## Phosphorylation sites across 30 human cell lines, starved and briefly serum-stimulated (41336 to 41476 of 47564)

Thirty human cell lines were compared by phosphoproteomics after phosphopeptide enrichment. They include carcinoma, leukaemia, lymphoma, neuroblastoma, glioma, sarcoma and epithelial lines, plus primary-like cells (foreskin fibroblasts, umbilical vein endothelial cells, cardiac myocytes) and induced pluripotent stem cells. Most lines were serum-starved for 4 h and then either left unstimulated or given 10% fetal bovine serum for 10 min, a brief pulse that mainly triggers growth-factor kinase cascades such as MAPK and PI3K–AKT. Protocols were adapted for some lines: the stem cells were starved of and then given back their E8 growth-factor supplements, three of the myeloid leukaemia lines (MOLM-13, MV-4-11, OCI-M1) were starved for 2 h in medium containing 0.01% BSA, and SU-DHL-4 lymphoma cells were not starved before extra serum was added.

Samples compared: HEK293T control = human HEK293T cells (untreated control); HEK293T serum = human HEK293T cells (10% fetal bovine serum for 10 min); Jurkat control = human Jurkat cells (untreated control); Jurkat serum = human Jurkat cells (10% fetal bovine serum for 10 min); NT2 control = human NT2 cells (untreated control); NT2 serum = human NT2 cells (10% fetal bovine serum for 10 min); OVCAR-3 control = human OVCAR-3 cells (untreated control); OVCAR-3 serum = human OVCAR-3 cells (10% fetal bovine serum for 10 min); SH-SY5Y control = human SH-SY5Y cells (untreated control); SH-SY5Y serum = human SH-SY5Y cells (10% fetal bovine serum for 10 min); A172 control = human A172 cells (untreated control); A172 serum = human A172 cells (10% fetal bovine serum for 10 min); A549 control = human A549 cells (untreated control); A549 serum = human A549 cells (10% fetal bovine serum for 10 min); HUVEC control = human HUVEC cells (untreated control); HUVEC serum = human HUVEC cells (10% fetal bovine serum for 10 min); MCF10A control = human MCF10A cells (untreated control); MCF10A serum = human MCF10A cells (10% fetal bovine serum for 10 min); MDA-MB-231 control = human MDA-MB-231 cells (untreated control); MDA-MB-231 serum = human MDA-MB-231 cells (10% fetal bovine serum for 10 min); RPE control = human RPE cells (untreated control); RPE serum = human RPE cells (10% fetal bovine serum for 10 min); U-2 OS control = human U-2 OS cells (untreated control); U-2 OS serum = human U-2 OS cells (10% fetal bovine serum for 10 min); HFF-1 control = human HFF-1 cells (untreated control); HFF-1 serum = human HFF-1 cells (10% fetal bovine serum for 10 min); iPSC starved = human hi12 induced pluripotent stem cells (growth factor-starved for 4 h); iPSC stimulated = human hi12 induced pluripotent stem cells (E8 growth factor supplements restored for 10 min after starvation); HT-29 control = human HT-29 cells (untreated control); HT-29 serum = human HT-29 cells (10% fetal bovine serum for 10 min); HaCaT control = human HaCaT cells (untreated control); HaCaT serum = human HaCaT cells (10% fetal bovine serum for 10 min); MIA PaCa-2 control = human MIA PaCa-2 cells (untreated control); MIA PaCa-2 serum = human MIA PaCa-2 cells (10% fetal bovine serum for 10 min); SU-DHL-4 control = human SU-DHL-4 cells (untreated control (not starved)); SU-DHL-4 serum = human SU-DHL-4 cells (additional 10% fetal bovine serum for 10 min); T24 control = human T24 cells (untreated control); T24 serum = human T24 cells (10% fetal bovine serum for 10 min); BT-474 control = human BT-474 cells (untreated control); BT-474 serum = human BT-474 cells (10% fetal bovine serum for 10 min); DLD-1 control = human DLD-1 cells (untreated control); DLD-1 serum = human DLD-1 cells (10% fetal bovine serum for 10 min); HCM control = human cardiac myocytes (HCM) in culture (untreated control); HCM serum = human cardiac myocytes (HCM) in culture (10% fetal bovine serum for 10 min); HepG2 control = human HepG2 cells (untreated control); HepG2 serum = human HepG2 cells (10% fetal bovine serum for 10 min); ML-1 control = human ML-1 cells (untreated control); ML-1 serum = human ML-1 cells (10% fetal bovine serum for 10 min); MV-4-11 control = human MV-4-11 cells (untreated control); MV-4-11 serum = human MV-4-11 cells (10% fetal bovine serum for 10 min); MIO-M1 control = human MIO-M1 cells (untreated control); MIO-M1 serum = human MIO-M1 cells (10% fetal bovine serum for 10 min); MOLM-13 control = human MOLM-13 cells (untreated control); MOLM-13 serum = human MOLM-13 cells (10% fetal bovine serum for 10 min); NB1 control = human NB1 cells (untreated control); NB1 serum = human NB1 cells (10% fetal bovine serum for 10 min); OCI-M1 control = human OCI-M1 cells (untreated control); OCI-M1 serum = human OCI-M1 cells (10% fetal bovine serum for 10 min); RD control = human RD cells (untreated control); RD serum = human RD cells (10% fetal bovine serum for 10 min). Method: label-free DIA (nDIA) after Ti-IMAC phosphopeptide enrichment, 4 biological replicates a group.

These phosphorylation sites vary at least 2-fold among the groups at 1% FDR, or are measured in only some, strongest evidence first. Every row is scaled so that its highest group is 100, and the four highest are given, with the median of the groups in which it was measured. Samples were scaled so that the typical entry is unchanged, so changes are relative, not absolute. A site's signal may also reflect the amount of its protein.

AHI1 S45 [Q8N157]: Jurkat control (100), Jurkat serum (4); PDCD11 S1186 [Q14690]: SU-DHL-4 control (100), SU-DHL-4 serum (69), OCI-M1 serum (25), OCI-M1 control (12); KIAA1671 T1322 [Q9BY89]: HT-29 serum (100), HaCaT control (61), HaCaT serum (58), HT-29 control (11); MORC2 T864 [Q9Y6X9]: SU-DHL-4 serum (100), OVCAR-3 control (53), OVCAR-3 serum (24), SU-DHL-4 control (6); IRF8 S164 [Q02556]: SU-DHL-4 control (100), SU-DHL-4 serum (89), MV-4-11 control (84), MV-4-11 serum (71), median of 6 (71); VSNL1 S177 [P62760]: HaCaT control (100), HaCaT serum (5); BRCA2 S1871 [P51587]: MOLM-13 serum (100), MOLM-13 control (5); CA2 T87 [P00918]: OVCAR-3 control (100), OVCAR-3 serum (92), MOLM-13 serum (29), MOLM-13 control (22); ATF7 S171 [P17544]: HepG2 serum (100), SU-DHL-4 control (98), T24 serum (95), SU-DHL-4 serum (92), median of 50 (60); TJP2 T757 [Q9UDY2]: OCI-M1 control (100), OCI-M1 serum (83), HepG2 control (22), DLD-1 control (19), median of 6 (19); METTL3 S358 [Q86U44]: MV-4-11 serum (100), MV-4-11 control (71), Jurkat serum (33), T24 serum (25), median of 6 (25); IQGAP1 T857 [P46940]: HCM serum (100), HCM control (54), MV-4-11 control (13), MV-4-11 serum (5); KIF26B S618 [Q2KJY2]: NB1 control (100), NB1 serum (5); DAB2 Y685 [P98082]: HFF-1 control (100), HFF-1 serum (46), HCM serum (19), HCM control (16), median of 6 (16); BCOR S1064 [Q6W2J9]: iPSC stimulated (100), iPSC starved (83), NT2 serum (59), SH-SY5Y serum (42), median of 8 (29); REEP3 Y209 [Q6NUK4]: HUVEC serum (100), MOLM-13 serum (8), HUVEC control (6), MOLM-13 control (4); RAPGEF5 S212 [Q92565]: SU-DHL-4 control (100), SU-DHL-4 serum (5); EXOSC3 S11 [Q9NQT5]: A549 serum (100), A549 control (96), MCF10A control (60), MCF10A serum (58), median of 6 (58); NHSL1 T1350 [Q5SYE7]: T24 serum (100), T24 control (7); ARID1A Y1362 [O14497]: BT-474 serum (100), HEK293T serum (83), MCF10A control (78), A549 control (74), median of 12 (35); TACC2 S712 [O95359]: DLD-1 control (100), DLD-1 serum (63), OVCAR-3 serum (57), HaCaT control (47), median of 8 (44).
TFAP4 T282 [Q01664]: iPSC starved (100), NT2 serum (90), NT2 control (71), iPSC stimulated (49), median of 14 (31); PPFIBP1 T603 [Q86W92]: RPE control (100), RPE serum (76), U-2 OS control (72), HFF-1 control (70), median of 10 (51); CAPN15 S338 [O75808]: MV-4-11 serum (100), MV-4-11 control (88), OCI-M1 serum (44), ML-1 serum (30), median of 8 (25); NEK7 T190 [Q8TDX7]: SH-SY5Y control (100), SH-SY5Y serum (4); KIAA0232 Y1293 [Q92628]: DLD-1 control (100), DLD-1 serum (48), MV-4-11 serum (36), MV-4-11 control (31), median of 8 (28); HLA-DRB1 S266 [P01911]: OCI-M1 serum (100), OCI-M1 control (96), MV-4-11 serum (23), MV-4-11 control (23), median of 6 (23); ZC3H8 T272 [Q8N5P1]: SH-SY5Y control (100), SH-SY5Y serum (42), NT2 serum (42), BT-474 control (16), median of 10 (14); KRT8 T131 [P05787]: HepG2 serum (100), HepG2 control (9); NOS1AP S417 [O75052]: MV-4-11 control (100), MV-4-11 serum (98), A172 serum (40), T24 control (31), median of 8 (29); E2F7 T45 [Q96AV8]: T24 control (100), T24 serum (98), MDA-MB-231 control (50), U-2 OS serum (32), median of 8 (31); EEF1D S231 [P29692]: Jurkat serum (100), Jurkat control (89), MV-4-11 control (74), MV-4-11 serum (68), median of 8 (56); RAB44 T611 [Q7Z6P3]: MOLM-13 serum (100), MOLM-13 control (63), MV-4-11 serum (14), MV-4-11 control (11); SLC4A2 T183 [P04920]: HEK293T control (100), A549 serum (99), BT-474 control (88), BT-474 serum (83), median of 10 (69); QNG1 S18 [Q5T6V5]: HT-29 serum (100), A549 control (60), HT-29 control (23), A549 serum (8); GGCT S37 [O75223]: HT-29 control (100), SU-DHL-4 serum (92), SU-DHL-4 control (84), HT-29 serum (60), median of 10 (29); SKIC8 S39 [Q9GZS3]: MOLM-13 serum (100), MOLM-13 control (86), OCI-M1 serum (64), OCI-M1 control (56), median of 6 (56); MPHOSPH9 S1006 [Q99550]: A172 control (100), iPSC starved (72), iPSC stimulated (11), A172 serum (9); ARHGAP23 Y1250 [Q9P227]: MIO-M1 serum (100), HCM control (96), A172 serum (69), HUVEC serum (48), median of 10 (43); CLSPN T724 [Q9HAW4]: HEK293T serum (100), U-2 OS serum (47), SH-SY5Y serum (32), SH-SY5Y control (22), median of 8 (20); ENAH T464 [Q8N8S7]: HaCaT control (100), HaCaT serum (69), MIA PaCa-2 serum (13), MIA PaCa-2 control (9); PKN1 S549 [Q16512]: Jurkat control (100), MIA PaCa-2 serum (71), Jurkat serum (33), T24 serum (19), median of 8 (16).
EIF3A T1372 [Q14152]: NT2 control (100), T24 control (22), DLD-1 serum (19), OVCAR-3 serum (17), median of 22 (6); ZCCHC8 T59 [Q6NZY4]: HCM control (100), HCM serum (5); RAB7A S17 [P51149]: HCM serum (100), HCM control (54), MV-4-11 serum (10), OCI-M1 control (10), median of 6 (10); YBX2 S74 [Q9Y2T7]: BT-474 serum (100), ML-1 control (12), BT-474 control (6), ML-1 serum (5); MYRIP S298 [Q8NFW9]: NB1 control (100), NB1 serum (50), HUVEC control (9), HUVEC serum (7); TSHZ3 S928 [Q63HK5]: iPSC stimulated (100), iPSC starved (90), RD serum (37), RD control (13), median of 6 (13); PRAME S16 [P78395]: U-2 OS serum (100), U-2 OS control (19), OCI-M1 control (12), OCI-M1 serum (5); ADM S153 [P35318]: T24 control (100), T24 serum (80), HFF-1 control (25), RD serum (21), median of 6 (21); MICAL3 S1300 [Q7RTP6]: T24 control (100), T24 serum (49), OCI-M1 serum (42), OCI-M1 control (19), median of 6 (19); KPNA6 T122 [O60684]: OCI-M1 serum (100), OCI-M1 control (78), ML-1 serum (77), ML-1 control (69), median of 6 (69); SP110 Y100 [Q9HB58]: HCM serum (100), HCM control (95), BT-474 control (78), HaCaT control (78), median of 16 (33); CCDC102A T22 [Q96A19]: HUVEC serum (100), HUVEC control (78), MIA PaCa-2 control (57), MIA PaCa-2 serum (34), median of 6 (34); SLC4A2 S577 [P04920]: BT-474 control (100), BT-474 serum (93), HepG2 control (81), T24 control (35), median of 6 (35); PPP1R27 S56 [Q86WC6]: MOLM-13 control (100), MOLM-13 serum (15), MV-4-11 serum (12), MV-4-11 control (7); TMEM131 T1490 [Q92545]: HepG2 serum (100), MIO-M1 control (48), HepG2 control (10), MIO-M1 serum (4); OCLN Y287 [Q16625]: iPSC stimulated (100), OVCAR-3 serum (50), OVCAR-3 control (39), DLD-1 serum (33), median of 8 (27); KRR1 S5 [Q13601]: HEK293T serum (100), HEK293T control (60), T24 serum (17), Jurkat control (14), median of 8 (11); NCAPD2 T586 [Q15021]: T24 control (100), T24 serum (5); UIMC1 S380 [Q96RL1]: SU-DHL-4 control (100), SU-DHL-4 serum (85), MIA PaCa-2 control (33), T24 control (26), median of 6 (26); NUP214 T1221 [P35658]: MCF10A control (100), MIO-M1 control (69), MIO-M1 serum (63), HT-29 control (52), median of 6 (52); ARHGAP33 S27 [O14559]: MIO-M1 serum (100), MIO-M1 control (8).
ANXA1 S189 [P04083]: A549 control (100), Jurkat serum (84), OVCAR-3 serum (61), HUVEC control (51), median of 10 (39); AAK1 S938 [Q2M2I8]: NB1 serum (100), NB1 control (60), U-2 OS serum (46), U-2 OS control (5); AHNAK S3634 [Q09666]: HFF-1 control (100), HFF-1 serum (93), RPE control (44), U-2 OS serum (35), median of 12 (20); SPTBN1 S2041 [Q01082]: DLD-1 control (100), DLD-1 serum (73), HepG2 control (43), HepG2 serum (34), median of 6 (34); TMEM192 S229 [Q8IY95]: OCI-M1 serum (100), OCI-M1 control (4); INTS4 S935 [Q96HW7]: MV-4-11 serum (100), MV-4-11 control (99), RD serum (44), RD control (6); PRKDC S3481 [P78527]: MOLM-13 serum (100), MOLM-13 control (42), OCI-M1 control (28), ML-1 serum (27), median of 6 (27); NHSL1 T382 [Q5SYE7]: MCF10A control (100), MCF10A serum (79), HepG2 control (37), HepG2 serum (3); PRR5 S310 [P85299]: RD control (100), RD serum (87), U-2 OS control (46), OVCAR-3 control (40), median of 6 (40); FLNA T885 [P21333]: MIO-M1 serum (100), MIO-M1 control (98), T24 serum (5), T24 control (5); CENPF T2994 [P49454]: RD serum (100), MIO-M1 control (87), MIO-M1 serum (84), RD control (57), median of 20 (21); PLEKHA4 S274 [Q9H4M7]: HUVEC control (100), HUVEC serum (8); DDX3Y Y69 [O15523]: SU-DHL-4 control (100), SU-DHL-4 serum (73), OVCAR-3 control (15), OVCAR-3 serum (12); BAZ1A S1404 [Q9NRL2]: SH-SY5Y control (100), SH-SY5Y serum (41), HT-29 control (17), BT-474 serum (14), median of 10 (12); CEP112 S942 [Q8N8E3]: MIO-M1 serum (100), MDA-MB-231 serum (19), RPE control (18), RPE serum (16), median of 10 (10); CD2AP T560 [Q9Y5K6]: HepG2 control (100), HepG2 serum (72), DLD-1 control (33), DLD-1 serum (7); EPB41L2 Y404 [O43491]: SU-DHL-4 serum (100), SU-DHL-4 control (5); TMEM131 S1261 [Q92545]: iPSC stimulated (100), OVCAR-3 control (31), iPSC starved (16), BT-474 control (10), median of 6 (10); PFKFB2 Y482 [O60825]: DLD-1 serum (100), MIO-M1 serum (83), HT-29 serum (52), NT2 serum (26), median of 8 (16); PRUNE2 T758 [Q8WUY3]: NT2 serum (100), OVCAR-3 serum (68), OVCAR-3 control (58), NT2 control (47), median of 6 (47); NEK1 S435 [Q96PY6]: HEK293T control (100), DLD-1 control (73), HEK293T serum (50), DLD-1 serum (5).
NEFH S511 [P12036]: SH-SY5Y control (100), NT2 control (31), SH-SY5Y serum (8), NT2 serum (4); H2BC17 T53 and/or S56 [P23527]: SU-DHL-4 control (100), SU-DHL-4 serum (88), OVCAR-3 control (30), OVCAR-3 serum (27); FBF1 S359 [Q8TES7]: HEK293T serum (100), U-2 OS serum (80), U-2 OS control (66), SH-SY5Y serum (58), median of 16 (27); ELFN2 S475 [Q5R3F8]: ML-1 serum (100), ML-1 control (67), U-2 OS serum (52), A549 serum (42), median of 10 (31); SEMA4D Y815 [Q92854]: OVCAR-3 serum (100), Jurkat serum (78), iPSC stimulated (63), iPSC starved (52), median of 10 (26); RPS6KA3 T231 [P51812]: MOLM-13 serum (100), MOLM-13 control (4); NAV2 S1891 [Q8IVL1]: MCF10A serum (100), HepG2 serum (98), HepG2 control (54), HUVEC control (47), median of 8 (37); MEX3B Y300 [Q6ZN04]: RPE serum (100), RPE control (7); NDRG3 S318 [Q9UGV2]: A549 serum (100), A549 control (63), HepG2 control (62), U-2 OS control (60), median of 8 (31); BIN2 S466 [Q9UBW5]: MOLM-13 control (100), MV-4-11 serum (92), MOLM-13 serum (89), OCI-M1 serum (79), median of 8 (71); CASC3 S699 [O15234]: Jurkat control (100), Jurkat serum (30), U-2 OS control (12), RPE serum (11), median of 6 (11); TNFAIP2 T78 [Q03169]: HFF-1 control (100), HFF-1 serum (73), ML-1 serum (30), ML-1 control (8); OPTN S173 [Q96CV9]: HCM serum (100), HFF-1 serum (99), HaCaT serum (67), HCM control (63), median of 6 (63); MKI67 S1693 [P46013]: HaCaT serum (100), MOLM-13 control (68), MOLM-13 serum (62), OVCAR-3 serum (62), median of 16 (29); FLNC S855 [Q14315]: HCM control (100), MIO-M1 control (70), HCM serum (69), HUVEC serum (29), median of 8 (29); SUN3 Y82 [Q8TAQ9]: T24 control (100), T24 serum (6); FAF2 T263 [Q96CS3]: U-2 OS control (100), U-2 OS serum (4); GSE1 S913 [Q14687]: OCI-M1 serum (100), OCI-M1 control (85), SH-SY5Y control (49), SH-SY5Y serum (5); PABPC1 S426 [P11940]: MOLM-13 control (100), MV-4-11 control (20), MV-4-11 serum (9), MOLM-13 serum (3); PCM1 S776 [Q15154]: OCI-M1 control (100), OVCAR-3 serum (75), SH-SY5Y serum (73), HUVEC control (68), median of 24 (39); C16orf86 S64 [Q6ZW13]: SU-DHL-4 control (100), SU-DHL-4 serum (91), MOLM-13 control (25), MV-4-11 serum (20), median of 6 (20).
MAP3K7 T341 [O43318]: HCM control (100), RD serum (42), HCM serum (10), RD control (4); NUP93 S438 [Q8N1F7]: HepG2 control (100), HepG2 serum (92), MOLM-13 serum (44), MOLM-13 control (36), median of 10 (25); CAST S236 [P20810]: A549 serum (100), A549 control (93), ML-1 serum (18), ML-1 control (7); ERBB3 S1094 [P21860]: OVCAR-3 serum (100), OVCAR-3 control (4); SHROOM2 S1048 [Q13796]: HUVEC serum (100), NT2 control (86), HUVEC control (80), NT2 serum (76), median of 14 (50); ADAR T603 [P55265]: SH-SY5Y control (100), SH-SY5Y serum (100), NB1 serum (48), A549 control (45), median of 10 (40); WDR3 T922 [Q9UNX4]: MOLM-13 serum (100), MOLM-13 control (41), OCI-M1 serum (18), OCI-M1 control (17), median of 6 (17); SMG7 S933 [Q92540]: A172 serum (100), A172 control (26), SH-SY5Y control (15), HaCaT serum (14), median of 6 (14); TBC1D4 S173 [O60343]: OCI-M1 serum (100), OCI-M1 control (8); MTA2 S433 [O94776]: U-2 OS serum (100), U-2 OS control (74), Jurkat serum (46), OVCAR-3 control (45), median of 10 (32); WHRN S411 [Q9P202]: NT2 control (100), NT2 serum (81), ML-1 serum (26), ML-1 control (26), median of 8 (21); RBM39 S127 and/or S129 [Q14498]: HEK293T control (100), Jurkat control (81), OVCAR-3 control (50), SH-SY5Y control (45), median of 14 (31); ZNF600 S143 [Q6ZNG1]: OCI-M1 serum (100), OCI-M1 control (60), DLD-1 serum (40), DLD-1 control (27), median of 6 (27); PHC3 T621 [Q8NDX5]: T24 control (100), SU-DHL-4 control (78), T24 serum (54), SU-DHL-4 serum (33), median of 8 (17); N4BP2 T408 [Q86UW6]: OCI-M1 serum (100), OCI-M1 control (67), A549 serum (18), A549 control (9); NUP98 S1771 [P52948]: T24 serum (100), T24 control (99), HaCaT control (83), HaCaT serum (70), median of 6 (70); KIF18B T766 [Q86Y91]: A172 serum (100), A172 control (46), MDA-MB-231 control (36), MDA-MB-231 serum (25), median of 8 (14); FLNA T2229 [P21333]: DLD-1 serum (100), DLD-1 control (10); CAMSAP2 S683 [Q08AD1]: NB1 control (100), NB1 serum (75), A172 serum (62), A172 control (6); MED13L T558 [Q71F56]: MDA-MB-231 serum (100), MDA-MB-231 control (24), OVCAR-3 serum (10), OVCAR-3 control (4); BNC1 S688 [Q01954]: T24 control (100), T24 serum (49), MCF10A serum (39), MCF10A control (6).
DAB2 S249 [P98082]: HFF-1 serum (100), HFF-1 control (5); HSPB1 S78 [P04792]: OVCAR-3 serum (100), OVCAR-3 control (7); RUFY2 S583 [Q8WXA3]: HUVEC control (100), ML-1 control (45), MDA-MB-231 control (45), RD control (40), median of 14 (23); TGOLN2 S66 [O43493]: MOLM-13 control (100), iPSC stimulated (78), MOLM-13 serum (34), U-2 OS control (15), median of 8 (14); EPB41L4A S445 [Q9HCS5]: OVCAR-3 serum (100), OVCAR-3 control (67), MCF10A control (64), MCF10A serum (54), median of 6 (54); GDA S453 [Q9Y2T3]: OVCAR-3 control (100), OVCAR-3 serum (86), HT-29 control (15), HT-29 serum (10), median of 6 (10); MATR3 Y413 [P43243]: SU-DHL-4 serum (100), SU-DHL-4 control (90), MOLM-13 serum (31), MOLM-13 control (23), median of 10 (16); EML1 S140 [O00423]: SH-SY5Y control (100), HEK293T control (68), NT2 control (41), NT2 serum (14), median of 6 (14); C15orf62 T139 [A8K5M9]: HaCaT control (100), HT-29 serum (42), HaCaT serum (38), BT-474 control (38), median of 8 (26); ANKRD12 T65 [Q6UB98]: BT-474 serum (100), U-2 OS serum (59), BT-474 control (44), U-2 OS control (35), median of 14 (15); SART1 Y390 [O43290]: Jurkat serum (100), MOLM-13 serum (75), MV-4-11 serum (73), MOLM-13 control (72), median of 8 (54); STX10 S143 [O60499]: HEK293T control (100), DLD-1 control (75), DLD-1 serum (73), iPSC stimulated (71), median of 10 (29); LRCH4 S517 [O75427]: OCI-M1 control (100), OCI-M1 serum (99), HFF-1 serum (17), HFF-1 control (7); RPP25L S9 [Q8N5L8]: MOLM-13 serum (100), HFF-1 serum (80), MCF10A control (60), MIO-M1 serum (49), median of 14 (36); CENPC S126 [Q03188]: U-2 OS control (100), RD control (79), NT2 control (79), RD serum (67), median of 10 (42).